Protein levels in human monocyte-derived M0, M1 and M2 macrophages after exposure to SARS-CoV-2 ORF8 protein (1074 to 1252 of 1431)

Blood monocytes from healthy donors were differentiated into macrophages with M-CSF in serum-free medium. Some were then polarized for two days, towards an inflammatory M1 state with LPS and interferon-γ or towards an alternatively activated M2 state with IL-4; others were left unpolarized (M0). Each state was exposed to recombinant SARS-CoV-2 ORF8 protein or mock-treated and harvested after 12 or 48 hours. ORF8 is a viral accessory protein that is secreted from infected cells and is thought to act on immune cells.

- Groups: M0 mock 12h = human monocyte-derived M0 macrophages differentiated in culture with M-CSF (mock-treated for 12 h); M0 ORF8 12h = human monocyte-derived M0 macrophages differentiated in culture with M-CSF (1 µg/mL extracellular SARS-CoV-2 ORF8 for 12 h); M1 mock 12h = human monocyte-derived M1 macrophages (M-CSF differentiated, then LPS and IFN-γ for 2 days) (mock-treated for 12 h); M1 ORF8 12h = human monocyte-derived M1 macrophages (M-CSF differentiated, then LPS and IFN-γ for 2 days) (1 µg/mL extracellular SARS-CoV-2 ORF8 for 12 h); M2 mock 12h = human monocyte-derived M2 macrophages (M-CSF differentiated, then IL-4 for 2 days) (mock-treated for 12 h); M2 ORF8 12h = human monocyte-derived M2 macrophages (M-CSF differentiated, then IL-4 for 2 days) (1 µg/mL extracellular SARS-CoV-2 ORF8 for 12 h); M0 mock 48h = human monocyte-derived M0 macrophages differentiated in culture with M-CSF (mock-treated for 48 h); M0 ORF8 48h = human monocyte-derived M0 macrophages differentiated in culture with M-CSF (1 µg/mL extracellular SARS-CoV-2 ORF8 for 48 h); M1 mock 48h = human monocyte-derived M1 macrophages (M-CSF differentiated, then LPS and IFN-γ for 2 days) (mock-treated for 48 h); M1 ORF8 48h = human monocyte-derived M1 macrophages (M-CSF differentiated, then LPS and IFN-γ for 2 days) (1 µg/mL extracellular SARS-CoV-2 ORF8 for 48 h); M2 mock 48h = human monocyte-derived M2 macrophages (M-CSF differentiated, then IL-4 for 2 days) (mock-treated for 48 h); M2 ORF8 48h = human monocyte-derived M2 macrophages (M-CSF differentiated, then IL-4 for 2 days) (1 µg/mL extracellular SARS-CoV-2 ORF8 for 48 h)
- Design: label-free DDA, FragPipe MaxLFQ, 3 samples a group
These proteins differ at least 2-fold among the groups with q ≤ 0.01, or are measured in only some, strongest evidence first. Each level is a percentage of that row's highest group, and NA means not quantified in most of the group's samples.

gene,name,M0 mock 12h,M0 ORF8 12h,M1 mock 12h,M1 ORF8 12h,M2 mock 12h,M2 ORF8 12h,M0 mock 48h,M0 ORF8 48h,M1 mock 48h,M1 ORF8 48h,M2 mock 48h,M2 ORF8 48h
HDDC2,5'-deoxynucleotidase HDDC2,100,71,42,57,73,64,81,69,47,49,65,63
UBE2N,Ubiquitin-conjugating enzyme E2 N,44,32,59,64,41,100,35,39,40,54,33,80
TOLLIP,Toll-interacting protein,74,75,65,63,73,96,75,78,50,59,72,100
PEDS1,Plasmanylethanolamine desaturase 1,53,63,100,85,43,46,43,51,80,80,52,46
B2M,Beta-2-microglobulin,38,42,100,91,50,65,43,40,69,81,41,68
NAGPA,N-acetylglucosamine-1-phosphodiester alpha-N-acetylglucosaminidase,98,100,48,48,90,93,96,90,43,65,92,100
NOTCH2,Neurogenic locus notch homolog protein 2,75,100,55,63,48,56,86,82,52,56,56,58
HMGB1,High mobility group protein B1,100,83,53,57,89,87,98,79,57,46,74,62
GSTK1,Glutathione S-transferase kappa 1,46,43,100,83,64,73,48,59,86,72,47,63
FAM177A1,Protein FAM177A1,43,59,100,93,NA,47,NA,51,97,76,44,44
ARL6IP6,ADP-ribosylation factor-like protein 6-interacting protein 6,67,72,100,72,68,59,68,64,85,74,60,45
NDUFA5,NADH dehydrogenase [ubiquinone] 1 alpha subcomplex subunit 5,41,47,100,90,61,80,50,60,99,88,61,88
SLC39A8,Metal cation symporter ZIP8,NA,NA,100,84,NA,NA,NA,NA,87,37,NA,NA
GFER,FAD-linked sulfhydryl oxidase ALR,NA,NA,77,73,NA,38,NA,NA,94,100,56,46
CISD2,CDGSH iron-sulfur domain-containing protein 2,41,42,100,65,53,64,54,63,86,84,47,51
PIEZO1,Piezo-type mechanosensitive ion channel component 1,48,52,NA,NA,70,70,46,57,NA,NA,98,100
COX6B1,Cytochrome c oxidase subunit 6B1,40,42,100,99,48,88,45,56,97,78,46,94
YTHDF2,YTH domain-containing family protein 2,74,67,55,69,90,100,65,69,43,59,80,97
SF3A2,Splicing factor 3A subunit 2,41,36,93,72,57,84,38,67,79,73,43,100
TSPAN31,Tetraspanin-31,48,60,91,67,52,48,63,42,100,81,53,59
DSTN,Destrin,68,52,60,64,70,100,46,64,40,51,46,87
WIPI1,WD repeat domain phosphoinositide-interacting protein 1,100,77,NA,58,57,59,86,67,NA,NA,53,46
LGMN,Legumain,65,100,61,47,76,61,63,82,70,67,73,53
CARD9,Caspase recruitment domain-containing protein 9,55,52,47,75,100,98,40,49,49,57,84,79
SNRPB,Small nuclear ribonucleoprotein-associated proteins B and B',42,40,82,59,68,100,36,60,69,56,50,88
H1-10,Histone H1.10,72,90,90,69,49,55,84,71,100,74,61,64
UFC1,Ubiquitin-fold modifier-conjugating enzyme 1,58,41,56,63,61,100,41,57,40,52,48,86
SERPINB8,Serpin B8,100,76,61,72,68,60,84,60,61,56,43,36
VRK2,Serine/threonine-protein kinase VRK2,NA,NA,100,70,NA,NA,NA,NA,80,76,NA,39
CMTR1,Cap-specific mRNA (nucleoside-2'-O-)-methyltransferase 1,NA,NA,92,85,47,46,NA,NA,100,77,47,NA
TTC38,Tetratricopeptide repeat protein 38,100,64,NA,43,54,NA,74,48,35,41,54,NA
CHTOP,Chromatin target of PRMT1 protein,58,55,100,79,35,52,57,63,87,81,60,70
TMEM41B,Transmembrane protein 41B,49,57,100,72,60,51,55,51,89,77,47,49
SNU13,NHP2-like protein 1,34,34,94,62,48,100,32,44,57,54,39,77
TMEM50A,Transmembrane protein 50A,75,NA,100,98,NA,50,79,77,NA,73,NA,NA
SLC25A32,Solute carrier family 25 member 32,54,53,100,80,51,54,55,57,93,96,48,49
APOBEC3A,DNA dC->dU-editing enzyme APOBEC-3A,67,49,62,80,95,70,65,74,50,92,100,86
NDUFB7,NADH dehydrogenase [ubiquinone] 1 beta subcomplex subunit 7,44,42,90,68,62,97,52,53,84,63,58,100
RPL36,Large ribosomal subunit protein eL36,59,51,50,48,61,81,56,65,39,54,65,100
DAZAP1,DAZ-associated protein 1,45,38,74,74,68,100,33,52,74,72,54,95
CLIP2,CAP-Gly domain-containing linker protein 2,81,78,NA,44,78,91,100,86,NA,NA,94,95
SQLE,Squalene monooxygenase,43,54,84,70,NA,NA,45,57,88,100,NA,NA
ACOD1,Cis-aconitate decarboxylase,NA,NA,98,100,NA,NA,NA,NA,73,44,NA,NA
SRP19,Signal recognition particle 19 kDa protein,44,41,NA,41,63,78,37,49,NA,41,51,100
GSTM1,Glutathione S-transferase Mu 1,100,72,60,68,81,79,66,70,52,54,48,63
PELP1,"Proline-, glutamic acid- and leucine-rich protein 1",46,58,82,78,49,51,41,58,100,80,62,59
GABARAPL2,Gamma-aminobutyric acid receptor-associated protein-like 2,60,51,54,53,62,100,51,50,40,42,57,77
LYRM4,LYR motif-containing protein 4,49,35,100,59,48,54,50,60,82,65,50,64
SLC43A3,Equilibrative nucleobase transporter 1,47,69,100,88,57,45,61,67,87,64,48,NA
ATP5F1E,"ATP synthase F(1) complex subunit epsilon, mitochondrial",45,37,71,40,67,87,53,65,55,51,62,100
GPAT4,Glycerol-3-phosphate acyltransferase 4,NA,NA,98,83,NA,NA,40,50,100,95,NA,51
BCS1L,Mitochondrial chaperone BCS1,67,74,83,85,48,52,77,74,100,84,60,64
PIK3R1,Phosphatidylinositol 3-kinase regulatory subunit alpha,82,70,50,61,100,88,72,59,NA,57,86,73
CDH1,Cadherin-1,NA,NA,NA,NA,66,49,NA,NA,NA,NA,100,66
H1-3,Histone H1.3,NA,88,100,92,32,NA,71,NA,100,94,NA,NA
LILRB5,Leukocyte immunoglobulin-like receptor subfamily B member 5,65,67,NA,NA,41,NA,100,94,NA,NA,52,41
RNF114,E3 ubiquitin-protein ligase RNF114,54,50,100,91,48,54,62,66,82,74,63,61
ZNRF2,E3 ubiquitin-protein ligase ZNRF2,61,NA,92,100,NA,NA,56,43,82,83,NA,NA
RIPK3,Receptor-interacting serine/threonine-protein kinase 3,88,79,98,100,61,57,65,69,97,96,44,NA
ALG12,"Dol-P-Man:Man(7)GlcNAc(2)-PP-Dol alpha-1,6-mannosyltransferase",35,NA,41,NA,100,NA,42,NA,NA,43,NA,36
BANF1,Barrier-to-autointegration factor,57,49,86,77,51,100,47,49,59,57,40,73
RNF13,E3 ubiquitin-protein ligase RNF13,83,100,63,49,55,55,73,63,55,47,72,58
SNX12,Sorting nexin-12,53,33,58,61,57,100,37,51,43,52,43,84
SCRN1,Secernin-1,74,60,85,100,66,57,71,65,89,87,60,48
CHCHD2,Coiled-coil-helix-coiled-coil-helix domain-containing protein 2,NA,28,73,49,21,100,NA,NA,36,39,23,71
ADI1,Acireductone dioxygenase,100,64,NA,NA,72,59,53,54,NA,NA,47,41
CD99,CD99 antigen,83,83,33,31,78,56,100,86,35,34,81,65
MRRF,"Ribosome-recycling factor, mitochondrial",45,41,100,86,46,72,44,61,100,94,48,76
PSD4,PH and SEC7 domain-containing protein 4,57,46,NA,NA,100,96,51,49,NA,NA,97,97
NPTN,Neuroplastin,58,65,96,73,70,49,72,70,100,83,80,68
MED4,Mediator of RNA polymerase II transcription subunit 4,NA,NA,77,100,NA,NA,NA,NA,79,86,NA,39
GATD1,Glutamine amidotransferase-like class 1 domain-containing protein 1,53,39,43,59,57,100,36,63,41,44,40,93
CHCHD3,MICOS complex subunit MIC19,50,48,94,85,51,62,55,60,100,96,56,70
RPS20,Small ribosomal subunit protein uS10,87,60,59,60,89,100,74,82,49,63,74,100
ASPSCR1,Tether containing UBX domain for GLUT4,100,87,54,48,76,71,85,79,53,57,76,73
TP53I3,Quinone oxidoreductase PIG3,76,NA,50,71,98,94,46,60,35,53,NA,100
GAR1,H/ACA ribonucleoprotein complex subunit 1,46,32,91,58,52,100,42,60,63,56,40,83
KCNJ5,G protein-activated inward rectifier potassium channel 4,79,57,NA,NA,NA,36,100,90,NA,NA,43,NA
PEBP1,Phosphatidylethanolamine-binding protein 1,61,42,45,49,61,100,48,65,39,43,44,87
MPC1,Mitochondrial pyruvate carrier 1,NA,NA,67,47,NA,NA,NA,100,59,45,NA,NA
HIBADH,"3-hydroxyisobutyrate dehydrogenase, mitochondrial",51,52,96,93,49,71,59,74,100,100,58,82
TRAPPC2L,Trafficking protein particle complex subunit 2-like protein,50,NA,59,38,NA,100,NA,58,NA,30,64,99
BCAR1,Breast cancer anti-estrogen resistance protein 1,54,44,NA,NA,86,95,NA,45,NA,NA,91,100
TSPAN4,Tetraspanin-4,55,80,65,57,46,62,100,100,81,60,58,55
SRPK1,SRSF protein kinase 1,54,91,46,46,91,79,79,56,NA,30,84,100
CHAMP1,Chromosome alignment-maintaining phosphoprotein 1,65,86,91,100,60,56,68,61,98,93,64,45
FAH,Fumarylacetoacetase,83,56,49,63,72,100,61,78,42,48,46,88
CASP3,Caspase-3,100,75,53,74,90,87,85,76,49,62,75,67
ATP5ME,"ATP synthase F(0) complex subunit e, mitochondrial",33,27,58,56,53,100,44,52,59,NA,45,94
SLC49A4,Solute carrier family 49 member 4,66,67,100,78,58,43,77,59,89,78,51,NA
SLC18B1,MFS-type transporter SLC18B1,79,100,NA,NA,49,NA,98,90,NA,NA,49,35
SNAPIN,SNARE-associated protein Snapin,NA,47,69,58,45,91,NA,52,39,44,50,100
SLA,Src-like-adapter,NA,NA,NA,NA,80,NA,NA,NA,NA,NA,100,37
ATP5PO,"ATP synthase peripheral stalk subunit OSCP, mitochondrial",49,46,100,64,66,84,51,67,78,75,58,90
SDE2,Splicing regulator SDE2,NA,NA,100,90,63,NA,NA,65,91,87,50,52
HTRA2,"Serine protease HTRA2, mitochondrial",46,51,97,77,NA,53,61,71,100,88,NA,77
PHGDH,D-3-phosphoglycerate dehydrogenase,100,96,78,93,68,87,69,59,76,70,47,65
SEMA3C,Semaphorin-3C,43,34,NA,NA,41,48,63,53,NA,NA,100,45
NDUFAF1,"Complex I intermediate-associated protein 30, mitochondrial",NA,NA,75,73,NA,47,50,NA,82,100,60,59
BST2,Bone marrow stromal antigen 2,NA,NA,100,87,NA,NA,NA,49,95,93,NA,NA
MYCBP,c-Myc-binding protein,60,51,68,70,68,98,58,60,46,52,57,100
CTSG,Cathepsin G,65,64,72,48,62,59,100,72,72,55,79,38
DBI,Acyl-CoA-binding protein,41,29,53,48,47,100,33,42,36,39,30,78
S100A8,Protein S100-A8,76,51,66,68,82,100,53,51,52,44,44,59
CSF1,Macrophage colony-stimulating factor 1,NA,NA,NA,NA,38,96,NA,NA,NA,NA,64,100
MYL6B,Myosin light chain 6B,NA,NA,89,63,NA,41,NA,NA,100,84,NA,NA
EDF1,Endothelial differentiation-related factor 1,48,46,51,54,56,100,44,54,42,45,47,100
BROX,BRO1 domain-containing protein BROX,100,80,66,60,79,75,74,63,55,50,57,53
CXCR4,C-X-C chemokine receptor type 4,73,NA,NA,45,NA,NA,100,NA,NA,NA,NA,NA
ITGB8,Integrin beta-8,NA,NA,100,66,NA,NA,NA,NA,98,43,NA,NA
BORCS5,BLOC-1-related complex subunit 5,NA,37,NA,65,46,100,27,50,NA,NA,31,92
SIGLEC5,Sialic acid-binding Ig-like lectin 5,35,NA,NA,NA,75,65,59,65,NA,NA,100,68
MTHFS,5-formyltetrahydrofolate cyclo-ligase,100,91,54,44,77,51,87,58,51,53,58,67
CASP8,Caspase-8,61,52,81,100,61,53,NA,NA,87,92,48,NA
STARD3NL,STARD3 N-terminal-like protein,74,76,79,88,63,50,95,80,100,84,72,59
FYTTD1,UAP56-interacting factor,58,67,96,70,48,50,65,65,100,88,61,63
CMC1,COX assembly mitochondrial protein homolog,35,29,98,63,47,100,45,45,58,64,43,91
ECSIT,"Evolutionarily conserved signaling intermediate in Toll pathway, mitochondrial",NA,NA,74,87,45,44,NA,NA,81,100,55,44
SLC25A35,Solute carrier family 25 member 35,49,55,87,78,65,55,54,NA,100,88,67,64
RAB27B,Ras-related protein Rab-27B,NA,38,100,79,NA,NA,NA,NA,88,56,NA,NA
DCUN1D3,DCN1-like protein 3,NA,NA,NA,NA,88,100,NA,36,NA,NA,98,93
SHC1,SHC-transforming protein 1,97,78,50,NA,91,74,98,85,58,70,100,88
TPT1,Translationally-controlled tumor protein,99,85,58,76,100,89,75,76,49,61,83,80
NIF3L1,NIF3-like protein 1,100,60,46,50,66,47,82,64,55,51,82,57
GPX1,Glutathione peroxidase 1,51,45,98,92,49,100,47,61,85,90,44,96
WBP2,WW domain-binding protein 2,56,39,81,94,60,100,41,55,60,67,49,82
SMAP1,Stromal membrane-associated protein 1,79,71,61,69,85,100,68,82,48,64,71,83
H2BC20P,Putative histone H2B type 2-C,65,61,71,55,35,29,72,51,100,78,68,37
RABGGTB,Geranylgeranyl transferase type-2 subunit beta,91,66,48,56,100,94,68,73,48,54,69,71
LTB4R,Leukotriene B4 receptor 1,100,80,NA,NA,57,47,98,76,NA,NA,58,NA
CYSTM1,Cysteine-rich and transmembrane domain-containing protein 1,88,100,45,NA,99,60,93,83,NA,NA,78,64
SDHC,"Succinate dehydrogenase cytochrome b560 subunit, mitochondrial",56,52,100,75,NA,42,70,55,98,98,NA,NA
PARK7,Parkinson disease protein 7,48,35,73,74,50,100,38,58,54,61,34,85
LYPLA1,Acyl-protein thioesterase 1,47,40,80,83,46,100,37,47,61,64,42,100
PRDX3,"Thioredoxin-dependent peroxide reductase, mitochondrial",50,53,96,97,57,77,57,71,100,96,48,70
MRC2,C-type mannose receptor 2,100,77,NA,NA,NA,NA,78,66,NA,NA,40,NA
PDPK1,3-phosphoinositide-dependent protein kinase 1,92,67,50,58,100,78,77,58,45,51,74,68
MTMR6,"Phosphatidylinositol-3,5-bisphosphate 3-phosphatase MTMR6",100,82,49,61,93,93,74,75,47,60,75,80
PLEKHM2,Pleckstrin homology domain-containing family M member 2,100,75,52,63,94,97,90,84,50,63,87,84
TRMT6,tRNA (adenine(58)-N(1))-methyltransferase non-catalytic subunit TRM6,NA,59,38,39,73,73,62,85,40,46,100,70
GATD3B,"Putative glutamine amidotransferase-like class 1 domain-containing protein 3B, mitochondrial",46,46,100,83,55,80,53,73,92,84,54,93
RASA1,Ras GTPase-activating protein 1,100,77,71,77,73,72,61,62,72,60,56,46
RBM5,RNA-binding protein 5,57,67,90,94,53,48,62,61,100,90,51,57
RABIF,Guanine nucleotide exchange factor MSS4,83,67,100,96,66,55,66,74,83,74,60,47
HINT1,Adenosine 5'-monophosphoramidase HINT1,55,39,63,71,40,100,42,54,49,57,36,76
TBC1D22A,TBC1 domain family member 22A,100,72,NA,NA,89,90,88,73,49,NA,86,82
TRIM32,E3 ubiquitin-protein ligase TRIM32,98,85,NA,NA,58,47,100,83,NA,NA,51,NA
ELOA,Elongin-A,47,66,88,73,60,64,63,62,100,82,68,82
CREG1,Protein CREG1,42,44,72,71,57,100,41,60,71,69,42,76
MDH2,"Malate dehydrogenase, mitochondrial",50,50,100,80,59,73,52,64,84,83,55,82
LGALS1,Galectin-1,48,38,60,52,42,99,48,69,50,44,38,100
PUDP,Pseudouridine-5'-phosphatase,100,66,48,52,75,72,76,73,NA,62,65,59
SNRPB2,U2 small nuclear ribonucleoprotein B'',46,43,99,56,70,99,45,65,62,63,68,100
TRMT1L,tRNA (guanine(27)-N(2))-dimethyltransferase,NA,50,82,73,55,41,NA,49,100,85,54,71
MIX23,Protein MIX23,35,50,100,79,57,97,48,78,70,80,49,79
NSA2,Ribosome biogenesis protein NSA2 homolog,46,70,65,66,58,69,71,75,76,76,100,93
RPL4,Large ribosomal subunit protein uL4,72,80,82,94,47,60,68,80,76,89,73,100
ITPA,Inosine triphosphate pyrophosphatase,89,75,76,94,59,100,75,79,58,72,44,58
HIDE1,Protein HIDE1,49,57,NA,NA,72,73,54,63,NA,NA,91,100
NDUFS7,"NADH dehydrogenase [ubiquinone] iron-sulfur protein 7, mitochondrial",52,49,87,63,91,85,57,74,88,78,78,100
KGD4,Alpha-ketoglutarate dehydrogenase component 4,NA,47,100,65,59,99,40,37,68,56,NA,70
OVCA2,Esterase OVCA2,71,58,94,100,73,96,50,49,91,82,56,75
AGFG1,Arf-GAP domain and FG repeat-containing protein 1,64,48,63,73,73,100,56,68,62,63,67,96
C8orf82,UPF0598 protein C8orf82,NA,NA,100,74,61,79,40,50,82,75,46,69
DTYMK,Thymidylate kinase,57,50,100,98,52,73,54,78,87,93,56,77
EEF1E1,Eukaryotic translation elongation factor 1 epsilon-1,64,60,76,77,84,100,49,64,55,59,56,94
ETFA,"Electron transfer flavoprotein subunit alpha, mitochondrial",51,49,100,94,61,78,54,73,95,97,53,87
STAU1,Double-stranded RNA-binding protein Staufen homolog 1,62,42,73,83,69,98,49,67,67,79,53,100
TMSB4X,Thymosin beta-4,52,38,35,37,50,100,42,51,26,30,37,75
GRK3,G protein-coupled receptor kinase 3,67,42,83,100,NA,49,NA,NA,86,84,40,NA
ANTXR2,Anthrax toxin receptor 2,75,NA,100,97,42,61,45,NA,90,70,NA,44
THBS3,Thrombospondin-3,NA,47,NA,NA,75,66,NA,NA,NA,NA,100,62
MRPL11,Large ribosomal subunit protein uL11m,48,56,100,74,61,89,46,59,71,71,63,91
CDA,Cytidine deaminase,41,34,58,58,29,100,41,46,49,43,NA,61
SERINC1,Serine incorporator 1,88,99,100,89,NA,38,75,92,84,65,67,56
SNRPD2,Small nuclear ribonucleoprotein Sm D2,54,43,84,53,75,100,54,68,68,60,63,96
ALYREF,THO complex subunit 4,55,46,78,71,61,81,42,61,80,65,53,100
ATOX1,Copper transport protein ATOX1,48,36,81,74,50,100,39,50,58,62,42,90
ENSA,Alpha-endosulfine,96,62,60,71,77,100,68,66,46,57,53,66